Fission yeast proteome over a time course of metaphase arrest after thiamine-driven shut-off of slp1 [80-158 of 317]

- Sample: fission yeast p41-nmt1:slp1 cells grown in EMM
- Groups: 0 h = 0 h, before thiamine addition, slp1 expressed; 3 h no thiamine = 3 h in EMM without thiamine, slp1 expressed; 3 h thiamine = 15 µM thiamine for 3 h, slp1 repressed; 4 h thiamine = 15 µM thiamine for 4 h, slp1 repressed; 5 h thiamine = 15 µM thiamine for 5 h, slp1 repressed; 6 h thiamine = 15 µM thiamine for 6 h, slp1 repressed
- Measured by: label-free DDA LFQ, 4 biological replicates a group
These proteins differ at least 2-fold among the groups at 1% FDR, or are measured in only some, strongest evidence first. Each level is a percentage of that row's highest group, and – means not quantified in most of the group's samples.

gene name	name	0 h	3 h no thiamine	3 h thiamine	4 h thiamine	5 h thiamine	6 h thiamine
SPBC17G9.06c	Putative lysine N-acyltransferase C17G9.06c	43	40	74	82	93	100
les1	Nuclear bridge Ish domain protein les1	39	36	100	42	45	46
ure1	Urease	93	100	54	55	47	46
tor2	Serine/threonine-protein kinase tor2	39	39	58	78	68	100
mob1	Maintenance of ploidy protein mob1	–	28	69	78	100	87
erg1	Squalene epoxidase erg1	37	43	63	80	82	100
SPBC119.03	Probable catechol O-methyltransferase 1	41	48	66	81	82	100
SPBC31F10.16	Uncharacterized protein C31F10.16	43	44	69	76	89	100
mac1	Membrane-anchored protein 1	43	44	84	100	97	100
pbr1	Uncharacterized oxidoreductase pbr1	–	26	54	78	78	100
hse1	Class E vacuolar protein-sorting machinery protein hse1	36	42	84	86	96	100
spd2	S-phase delaying protein 2	100	97	49	44	39	36
mei2	Meiosis protein mei2	19	–	52	70	87	100
ppk14	Serine/threonine-protein kinase ppk14	34	39	55	97	85	100
SPBC21B10.08c	Uncharacterized protein C21B10.08c	100	87	66	57	51	31
SPAC1D4.02c	Uncharacterized protein C1D4.02c	42	44	69	82	82	100
vti1	Vesicle transport v-SNARE protein vti1	41	54	82	97	100	67
rpn1302	Proteasomal ubiquitin receptor ADRM1 homolog rpn1302	42	45	62	83	89	100
ccr4	CCR4-Not complex 3'-5'-exoribonuclease subunit Ccr4	45	43	81	89	88	100
pho1	Acid phosphatase	79	100	40	34	32	24
SPBC2D10.04	Putative arrestin-related trafficking adapter C2D10.04	41	33	61	73	100	99
mug33	Meiotically up-regulated gene 33 protein	37	35	67	72	81	100
rga8	Rho-GTPase-activating protein 8	46	46	70	84	92	100
SPBC713.09	Uncharacterized protein C713.09	32	74	89	95	100	86
psy1	Syntaxin-like protein psy1	43	42	84	100	98	83
hsp16	Heat shock protein 16	33	36	44	58	69	100
imp4	U3 small nucleolar ribonucleoprotein protein imp4	100	53	59	53	45	36
crd1	Cardiolipin synthase (CMP-forming) / mitochondrial hydrolase fusion protein	44	47	64	74	96	100
ksp1	Serine/threonine-protein kinase ksp1	38	45	77	91	100	96
gcs1	Glutamate--cysteine ligase	85	100	73	62	46	55
isp7	Sexual differentiation process protein isp7	100	96	63	53	42	39
SPBC146.08c	S1-like domain-containing protein C146.08c	71	100	40	37	37	34
rsa4	Ribosome assembly protein 4	49	41	49	78	56	100
cmb1	Cytosine-containing mismatch-binding protein 1	41	42	68	82	87	100
SPCC162.02c	Uncharacterized protein C162.02c	100	98	51	45	44	47
SPAC869.05c	Probable sulfate permease C869.05c	78	100	57	43	42	41
pub1	E3 ubiquitin-protein ligase pub1	45	50	73	87	95	100
hht1/hht3	Histone H3.1/H3.2	99	100	54	43	40	37
SPBC651.09c	RNA polymerase-associated protein C651.09c	48	55	100	45	40	42
grx1	Glutaredoxin-1	100	93	80	65	47	29
SPBC3B8.09	Uncharacterized protein C3B8.09	100	85	83	68	65	41
SPAC2C4.04c	UPF0538 protein C2C4.04c	44	31	83	100	89	63
sds23	Protein sds23/moc1	76	48	74	100	82	46
SPBC1539.06	Putative acyl-CoA-binding protein	100	96	98	76	64	36
scw1	Cell wall integrity protein scw1	48	51	91	100	97	74
tcg1	Single-stranded TG1-3 DNA-binding protein	45	49	69	83	96	100
SPCPB1C11.03	Uncharacterized transporter PB1C11.03	78	100	34	–	–	–
rrb1	Ribosome assembly protein rrb1	91	100	68	58	54	44
ubc8	Ubiquitin-conjugating enzyme E2 8	41	52	55	75	86	100
SPBC56F2.08c	Pumilio domain-containing protein C56F2.08c	100	100	59	56	52	45
ssa1	Probable heat shock protein ssa1	39	39	65	80	82	100
SPAC23A1.14c	Uncharacterized trans-sulfuration enzyme C23A1.14c	46	47	82	92	95	100
SPAC1565.02c	Putative Rho GTPase-activating protein C1565.02c	37	45	46	72	82	100
ppm1	Leucine carboxyl methyltransferase 1	42	53	56	88	97	100
SPBC25B2.10	Universal stress protein A family protein C25B2.10	43	43	70	78	84	100
SPAC1093.02	Probable pyridoxamine 5'-phosphate oxidase	100	98	64	58	46	45
hem14	Protoporphyrinogen oxidase	39	42	69	77	84	100
nup45	Nucleoporin nup45	100	92	63	52	45	41
SPBC365.01	CRAL-TRIO domain-containing protein C365.01	47	49	64	73	87	100
yip5	Protein YIP5	41	43	70	87	97	100
nup124	Nucleoporin nup124	100	99	63	55	45	40
mmf2	Protein mmf2, mitochondrial	56	74	100	74	54	34
pam17	Presequence translocated-associated motor subunit pam17, mitochondrial	100	56	–	–	22	–
SPAC13C5.05c	Phosphoacetylglucosamine mutase 1	46	44	73	69	83	100
SPBC12C2.11	Probable glutamine--fructose-6-phosphate aminotransferase [isomerizing]	48	49	73	80	88	100
SPAC3A11.11c	Uncharacterized oxidoreductase C3A11.11c	55	58	78	100	41	67
csh3	Protein csh3	41	38	82	87	100	78
SPCC736.13	Uncharacterized oxidoreductase C736.13	43	47	64	79	82	100
SPAC644.05c	Probable deoxyuridine 5'-triphosphate nucleotidohydrolase	45	41	91	90	100	89
str1	Siderophore iron transporter 1	93	100	67	56	41	38
SPCC1223.01	E3 ubiquitin-protein ligase hel2	46	38	88	95	83	100
SPBC1604.04	Uncharacterized mitochondrial carrier C1604.04	100	94	48	47	42	43
ubp6	Ubiquitin carboxyl-terminal hydrolase 6	46	44	73	88	100	99
lsm7	LSM complex subunit lsm7	100	85	62	53	46	39
SPAC644.13c	Protein YIP4	44	48	73	81	100	100
hom2	Aspartate-semialdehyde dehydrogenase	100	97	84	66	61	37
kgd1	2-oxoglutarate dehydrogenase, mitochondrial	49	50	72	81	88	100
utp20	U3 small nucleolar RNA-associated protein 20	100	88	62	53	50	37
SPAC23G3.12c	PDZ domain-containing protein C23G3.12c	100	100	78	69	63	47